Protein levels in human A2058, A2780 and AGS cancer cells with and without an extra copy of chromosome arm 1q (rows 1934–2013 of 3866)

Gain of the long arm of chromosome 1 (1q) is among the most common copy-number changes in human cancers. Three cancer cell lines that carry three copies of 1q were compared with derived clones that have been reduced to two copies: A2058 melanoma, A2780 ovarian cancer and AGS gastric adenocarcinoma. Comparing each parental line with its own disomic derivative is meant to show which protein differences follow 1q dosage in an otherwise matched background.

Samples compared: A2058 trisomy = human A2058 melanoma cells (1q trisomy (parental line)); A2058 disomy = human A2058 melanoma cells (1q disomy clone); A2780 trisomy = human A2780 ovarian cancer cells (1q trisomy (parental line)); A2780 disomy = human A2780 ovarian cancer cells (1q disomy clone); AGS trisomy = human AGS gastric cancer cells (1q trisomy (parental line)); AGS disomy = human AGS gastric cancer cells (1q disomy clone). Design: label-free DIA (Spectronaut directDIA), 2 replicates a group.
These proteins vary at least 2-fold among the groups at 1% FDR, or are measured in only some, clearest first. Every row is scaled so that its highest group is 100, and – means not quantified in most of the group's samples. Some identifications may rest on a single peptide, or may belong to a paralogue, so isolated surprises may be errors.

ILK (Scaffold protein ILK) [Q13418]: A2058 trisomy = 77, A2058 disomy = 87, A2780 trisomy = 45, A2780 disomy = 41, AGS trisomy = 82, AGS disomy = 100; SCLT1 (Sodium channel and clathrin linker 1) [Q96NL6]: A2058 trisomy = 19, A2058 disomy = –, A2780 trisomy = 100, A2780 disomy = 84, AGS trisomy = 42, AGS disomy = –; EFEMP1 (EGF-containing fibulin-like extracellular matrix protein 1) [Q12805]: A2058 trisomy = 40, A2058 disomy = 100, A2780 trisomy = –, A2780 disomy = 18, AGS trisomy = 17, AGS disomy = 28; WNT5A (Protein Wnt-5a) [P41221]: A2058 trisomy = 15, A2058 disomy = 100, A2780 trisomy = –, A2780 disomy = –, AGS trisomy = –, AGS disomy = –; MPV17 (Mitochondrial inner membrane protein Mpv17) [P39210]: A2058 trisomy = 100, A2058 disomy = 79, A2780 trisomy = 55, A2780 disomy = 70, AGS trisomy = 20, AGS disomy = 26; S100A13 (Protein S100-A13) [Q99584]: A2058 trisomy = 49, A2058 disomy = 39, A2780 trisomy = 71, A2780 disomy = 65, AGS trisomy = 95, AGS disomy = 100; NEIL2 (Endonuclease 8-like 2) [Q969S2]: A2058 trisomy = 40, A2058 disomy = 19, A2780 trisomy = 88, A2780 disomy = 100, AGS trisomy = –, AGS disomy = –; SRPK2 (SRSF protein kinase 2) [P78362]: A2058 trisomy = 100, A2058 disomy = 66, A2780 trisomy = 70, A2780 disomy = 75, AGS trisomy = 34, AGS disomy = 35; TPP1 (Tripeptidyl-peptidase 1) [O14773]: A2058 trisomy = 81, A2058 disomy = 85, A2780 trisomy = 41, A2780 disomy = 50, AGS trisomy = 100, AGS disomy = 84; SLC39A1 (Zinc transporter ZIP1) [Q9NY26]: A2058 trisomy = 100, A2058 disomy = 62, A2780 trisomy = 38, A2780 disomy = 46, AGS trisomy = 28, AGS disomy = 18; PFKFB3 (6-phosphofructo-2-kinase/fructose-2,6-bisphosphatase 3) [Q16875]: A2058 trisomy = 67, A2058 disomy = 100, A2780 trisomy = 36, A2780 disomy = 34, AGS trisomy = 52, AGS disomy = 38; ITGA5 (Integrin alpha-5) [P08648]: A2058 trisomy = 45, A2058 disomy = 100, A2780 trisomy = 39, A2780 disomy = 44, AGS trisomy = 39, AGS disomy = 78; MCM2 (DNA replication licensing factor MCM2) [P49736]: A2058 trisomy = 59, A2058 disomy = 50, A2780 trisomy = 100, A2780 disomy = 91, AGS trisomy = 44, AGS disomy = 42; C2CD2L (Phospholipid transfer protein C2CD2L) [O14523]: A2058 trisomy = 88, A2058 disomy = 100, A2780 trisomy = 23, A2780 disomy = 41, AGS trisomy = 29, AGS disomy = 30; SFXN2 (Sideroflexin-2) [Q96NB2]: A2058 trisomy = 100, A2058 disomy = 67, A2780 trisomy = 100, A2780 disomy = 98, AGS trisomy = 30, AGS disomy = 26.
IGFBP7 (Insulin-like growth factor-binding protein 7) [Q16270]: A2058 trisomy = 62, A2058 disomy = 47, A2780 trisomy = 78, A2780 disomy = –, AGS trisomy = 24, AGS disomy = 100; GOLIM4 (Golgi integral membrane protein 4) [O00461]: A2058 trisomy = 61, A2058 disomy = 100, A2780 trisomy = 70, A2780 disomy = 96, AGS trisomy = 27, AGS disomy = 36; ATP7A (Copper-transporting ATPase 1) [Q04656]: A2058 trisomy = 100, A2058 disomy = 65, A2780 trisomy = 30, A2780 disomy = 23, AGS trisomy = 45, AGS disomy = 37; ANGEL1 (Protein angel homolog 1) [Q9UNK9]: A2058 trisomy = –, A2058 disomy = 17, A2780 trisomy = 100, A2780 disomy = 86, AGS trisomy = 54, AGS disomy = 75; ARV1 (Protein ARV1) [Q9H2C2]: A2058 trisomy = 100, A2058 disomy = 90, A2780 trisomy = 88, A2780 disomy = 45, AGS trisomy = 46, AGS disomy = 23; GTF3C1 (General transcription factor 3C polypeptide 1) [Q12789]: A2058 trisomy = 45, A2058 disomy = 42, A2780 trisomy = 100, A2780 disomy = 92, AGS trisomy = 57, AGS disomy = 50; BRD3 (Bromodomain-containing protein 3) [Q15059]: A2058 trisomy = 52, A2058 disomy = 35, A2780 trisomy = 78, A2780 disomy = 58, AGS trisomy = 100, AGS disomy = 84; SLC25A10 (Mitochondrial dicarboxylate carrier) [Q9UBX3]: A2058 trisomy = 41, A2058 disomy = 41, A2780 trisomy = 76, A2780 disomy = 100, AGS trisomy = 66, AGS disomy = 58; PRPS1 (Ribose-phosphate pyrophosphokinase 1) [P60891]: A2058 trisomy = 49, A2058 disomy = 46, A2780 trisomy = 78, A2780 disomy = 100, AGS trisomy = 30, AGS disomy = 29; IGFBP2 (Insulin-like growth factor-binding protein 2) [P18065]: A2058 trisomy = 82, A2058 disomy = 63, A2780 trisomy = 28, A2780 disomy = 35, AGS trisomy = 77, AGS disomy = 100; ABCB6 (ATP-binding cassette sub-family B member 6) [Q9NP58]: A2058 trisomy = 86, A2058 disomy = 46, A2780 trisomy = 97, A2780 disomy = 100, AGS trisomy = 41, AGS disomy = 36; SCML2 (Sex comb on midleg-like protein 2) [Q9UQR0]: A2058 trisomy = 15, A2058 disomy = 11, A2780 trisomy = 100, A2780 disomy = 62, AGS trisomy = –, AGS disomy = –; PTPRK (Receptor-type tyrosine-protein phosphatase kappa) [Q15262]: A2058 trisomy = 30, A2058 disomy = 68, A2780 trisomy = 100, A2780 disomy = 67, AGS trisomy = 72, AGS disomy = 79; ARHGAP12 (Rho GTPase-activating protein 12) [Q8IWW6]: A2058 trisomy = 93, A2058 disomy = 70, A2780 trisomy = 38, A2780 disomy = 44, AGS trisomy = 100, AGS disomy = 97; CETN2 (Centrin-2) [P41208]: A2058 trisomy = 35, A2058 disomy = 43, A2780 trisomy = 49, A2780 disomy = 41, AGS trisomy = 92, AGS disomy = 100.
TPST2 (Protein-tyrosine sulfotransferase 2) [O60704]: A2058 trisomy = 24, A2058 disomy = 27, A2780 trisomy = 24, A2780 disomy = 20, AGS trisomy = 19, AGS disomy = 100; NBEAL1 (Neurobeachin-like protein 1) [Q6ZS30]: A2058 trisomy = 31, A2058 disomy = 27, A2780 trisomy = 44, A2780 disomy = 63, AGS trisomy = 100, AGS disomy = 70; LYSMD2 (LysM and putative peptidoglycan-binding domain-containing protein 2) [Q8IV50]: A2058 trisomy = 100, A2058 disomy = 85, A2780 trisomy = 68, A2780 disomy = 69, AGS trisomy = 61, AGS disomy = 38; PRUNE2 (Protein prune homolog 2) [Q8WUY3]: A2058 trisomy = 53, A2058 disomy = 15, A2780 trisomy = 27, A2780 disomy = 100, AGS trisomy = 21, AGS disomy = 16; PDCD2L (Programmed cell death protein 2-like) [Q9BRP1]: A2058 trisomy = 34, A2058 disomy = 40, A2780 trisomy = 38, A2780 disomy = 45, AGS trisomy = 96, AGS disomy = 100; DERL1 (Derlin-1) [Q9BUN8]: A2058 trisomy = 63, A2058 disomy = 100, A2780 trisomy = 45, A2780 disomy = 33, AGS trisomy = 58, AGS disomy = 73; NSUN5 (28S rRNA (cytosine-C(5))-methyltransferase) [Q96P11]: A2058 trisomy = 71, A2058 disomy = 78, A2780 trisomy = 88, A2780 disomy = 100, AGS trisomy = 40, AGS disomy = 46; TERF2IP (Telomeric repeat-binding factor 2-interacting protein 1) [Q9NYB0]: A2058 trisomy = 100, A2058 disomy = 84, A2780 trisomy = 93, A2780 disomy = 85, AGS trisomy = 37, AGS disomy = 42; PIK3C3 (Phosphatidylinositol 3-kinase catalytic subunit type 3) [Q8NEB9]: A2058 trisomy = 100, A2058 disomy = 94, A2780 trisomy = 66, A2780 disomy = 76, AGS trisomy = 41, AGS disomy = 40; RUFY1 (RUN and FYVE domain-containing protein 1) [Q96T51]: A2058 trisomy = 45, A2058 disomy = 44, A2780 trisomy = 43, A2780 disomy = 43, AGS trisomy = 100, AGS disomy = 81; YTHDC2 (3'-5' RNA helicase YTHDC2) [Q9H6S0]: A2058 trisomy = 45, A2058 disomy = 42, A2780 trisomy = 89, A2780 disomy = 100, AGS trisomy = 52, AGS disomy = 67; ETV6 (Transcription factor ETV6) [P41212]: A2058 trisomy = 68, A2058 disomy = 100, A2780 trisomy = 33, A2780 disomy = 27, AGS trisomy = 53, AGS disomy = 32; IGFBP4 (Insulin-like growth factor-binding protein 4) [P22692]: A2058 trisomy = 15, A2058 disomy = 100, A2780 trisomy = –, A2780 disomy = –, AGS trisomy = 25, AGS disomy = 29; MINDY2 (Ubiquitin carboxyl-terminal hydrolase MINDY-2) [Q8NBR6]: A2058 trisomy = 53, A2058 disomy = 24, A2780 trisomy = 100, A2780 disomy = 98, AGS trisomy = 57, AGS disomy = 70; HSPBP1 (Hsp70-binding protein 1) [Q9NZL4]: A2058 trisomy = 54, A2058 disomy = 60, A2780 trisomy = 41, A2780 disomy = 40, AGS trisomy = 100, AGS disomy = 80.
CENPM (Centromere protein M) [Q9NSP4]: A2058 trisomy = 44, A2058 disomy = 37, A2780 trisomy = 94, A2780 disomy = 100, AGS trisomy = 55, AGS disomy = 52; PAFAH1B3 (Platelet-activating factor acetylhydrolase IB subunit alpha1) [Q15102]: A2058 trisomy = 44, A2058 disomy = 36, A2780 trisomy = 58, A2780 disomy = 64, AGS trisomy = 100, AGS disomy = 73; EIF1AY (Eukaryotic translation initiation factor 1A, Y-chromosomal) [O14602]: A2058 trisomy = 49, A2058 disomy = 35, A2780 trisomy = 74, A2780 disomy = 74, AGS trisomy = 100, AGS disomy = 88; CDC42EP4 (Cdc42 effector protein 4) [Q9H3Q1]: A2058 trisomy = 100, A2058 disomy = 92, A2780 trisomy = 41, A2780 disomy = 43, AGS trisomy = 50, AGS disomy = 36; SLC25A32 (Solute carrier family 25 member 32) [Q9H2D1]: A2058 trisomy = 91, A2058 disomy = 100, A2780 trisomy = 51, A2780 disomy = 51, AGS trisomy = 31, AGS disomy = 32; MPRIP (Myosin phosphatase Rho-interacting protein) [Q6WCQ1]: A2058 trisomy = 71, A2058 disomy = 91, A2780 trisomy = 35, A2780 disomy = 39, AGS trisomy = 74, AGS disomy = 100; TSEN34 (tRNA-splicing endonuclease subunit Sen34) [Q9BSV6]: A2058 trisomy = 46, A2058 disomy = 39, A2780 trisomy = 100, A2780 disomy = 96, AGS trisomy = 67, AGS disomy = 56; FAM210B (Protein FAM210B, mitochondrial) [Q96KR6]: A2058 trisomy = 100, A2058 disomy = 42, A2780 trisomy = 20, A2780 disomy = 31, AGS trisomy = 58, AGS disomy = 61; UQCRQ (Cytochrome b-c1 complex subunit 8) [O14949]: A2058 trisomy = 78, A2058 disomy = 100, A2780 trisomy = 53, A2780 disomy = 57, AGS trisomy = 41, AGS disomy = 45; HSPA5 (Endoplasmic reticulum chaperone BiP) [P11021]: A2058 trisomy = 40, A2058 disomy = 48, A2780 trisomy = 44, A2780 disomy = 46, AGS trisomy = 100, AGS disomy = 75; TEX30 (Testis-expressed protein 30) [Q5JUR7]: A2058 trisomy = 100, A2058 disomy = 91, A2780 trisomy = 81, A2780 disomy = 93, AGS trisomy = 34, AGS disomy = 47; WBP2 (WW domain-binding protein 2) [Q969T9]: A2058 trisomy = 75, A2058 disomy = 77, A2780 trisomy = 67, A2780 disomy = 100, AGS trisomy = 35, AGS disomy = 36; PTGR2 (Prostaglandin reductase 2) [Q8N8N7]: A2058 trisomy = 87, A2058 disomy = 100, A2780 trisomy = 70, A2780 disomy = 77, AGS trisomy = 37, AGS disomy = 40; NME7 (Nucleoside diphosphate kinase homolog 7) [Q9Y5B8]: A2058 trisomy = 78, A2058 disomy = 100, A2780 trisomy = 31, A2780 disomy = 30, AGS trisomy = 70, AGS disomy = 48; ELOVL1 (Very long chain fatty acid elongase 1) [Q9BW60]: A2058 trisomy = 33, A2058 disomy = 49, A2780 trisomy = 32, A2780 disomy = 28, AGS trisomy = 100, AGS disomy = 98.
POGLUT2 (Protein O-glucosyltransferase 2) [Q6UW63]: A2058 trisomy = 100, A2058 disomy = 86, A2780 trisomy = 79, A2780 disomy = 79, AGS trisomy = 37, AGS disomy = 51; IDE (Insulin-degrading enzyme) [P14735]: A2058 trisomy = 59, A2058 disomy = 41, A2780 trisomy = 76, A2780 disomy = 79, AGS trisomy = 100, AGS disomy = 99; CSNK1E (Casein kinase I isoform epsilon) [P49674]: A2058 trisomy = 100, A2058 disomy = 93, A2780 trisomy = 76, A2780 disomy = 74, AGS trisomy = 23, AGS disomy = 32; MAP7D2 (MAP7 domain-containing protein 2) [Q96T17]: A2058 trisomy = 100, A2058 disomy = 66, A2780 trisomy = 40, A2780 disomy = 74, AGS trisomy = 23, AGS disomy = 23; MCM6 (DNA replication licensing factor MCM6) [Q14566]: A2058 trisomy = 58, A2058 disomy = 47, A2780 trisomy = 100, A2780 disomy = 93, AGS trisomy = 42, AGS disomy = 40; GLA (Alpha-galactosidase A) [P06280]: A2058 trisomy = 44, A2058 disomy = 31, A2780 trisomy = 100, A2780 disomy = 80, AGS trisomy = 36, AGS disomy = 48; SVIP (Small VCP/p97-interacting protein) [Q8NHG7]: A2058 trisomy = 100, A2058 disomy = 89, A2780 trisomy = –, A2780 disomy = –, AGS trisomy = 28, AGS disomy = 31; QSER1 (Glutamine and serine-rich protein 1) [Q2KHR3]: A2058 trisomy = 64, A2058 disomy = 56, A2780 trisomy = 100, A2780 disomy = 91, AGS trisomy = 38, AGS disomy = 33; ZC3H11A (Zinc finger CCCH domain-containing protein 11A) [O75152]: A2058 trisomy = 62, A2058 disomy = 37, A2780 trisomy = 100, A2780 disomy = 65, AGS trisomy = 92, AGS disomy = 73; TMEM223 (Transmembrane protein 223) [A0PJW6]: A2058 trisomy = 100, A2058 disomy = 90, A2780 trisomy = 98, A2780 disomy = 69, AGS trisomy = 31, AGS disomy = 33; MICAL1 ([F-actin]-monooxygenase MICAL1) [Q8TDZ2]: A2058 trisomy = 100, A2058 disomy = 73, A2780 trisomy = 21, A2780 disomy = 60, AGS trisomy = 47, AGS disomy = 40; UAP1L1 (UDP-N-acetylhexosamine pyrophosphorylase-like protein 1) [Q3KQV9]: A2058 trisomy = 100, A2058 disomy = 60, A2780 trisomy = 40, A2780 disomy = 45, AGS trisomy = 42, AGS disomy = 37; PTRH1 (Peptidyl-tRNA hydrolase) [Q86Y79]: A2058 trisomy = 48, A2058 disomy = 59, A2780 trisomy = 33, A2780 disomy = 65, AGS trisomy = 89, AGS disomy = 100; TRNAU1AP (tRNA selenocysteine 1-associated protein 1) [Q9NX07]: A2058 trisomy = 67, A2058 disomy = 38, A2780 trisomy = 86, A2780 disomy = 100, AGS trisomy = 33, AGS disomy = 26; TWF2 (Twinfilin-2) [Q6IBS0]: A2058 trisomy = 91, A2058 disomy = 100, A2780 trisomy = 33, A2780 disomy = 46, AGS trisomy = 59, AGS disomy = 61.
LTBP4 (Latent-transforming growth factor beta-binding protein 4) [Q8N2S1]: A2058 trisomy = –, A2058 disomy = –, A2780 trisomy = 100, A2780 disomy = 75, AGS trisomy = 20, AGS disomy = –; CCDC51 (Mitochondrial potassium channel) [Q96ER9]: A2058 trisomy = 90, A2058 disomy = 100, A2780 trisomy = 76, A2780 disomy = 78, AGS trisomy = 38, AGS disomy = 47; TSPAN8 (Tetraspanin-8) [P19075]: A2058 trisomy = 16, A2058 disomy = –, A2780 trisomy = –, A2780 disomy = –, AGS trisomy = 100, AGS disomy = 52; HSP90AA1 (Heat shock protein HSP 90-alpha) [P07900]: A2058 trisomy = 96, A2058 disomy = 100, A2780 trisomy = 36, A2780 disomy = 41, AGS trisomy = 89, AGS disomy = 88; QNG1 (Queuosine 5'-phosphate N-glycosylase/hydrolase) [Q5T6V5]: A2058 trisomy = 28, A2058 disomy = 48, A2780 trisomy = –, A2780 disomy = 30, AGS trisomy = 100, AGS disomy = 89.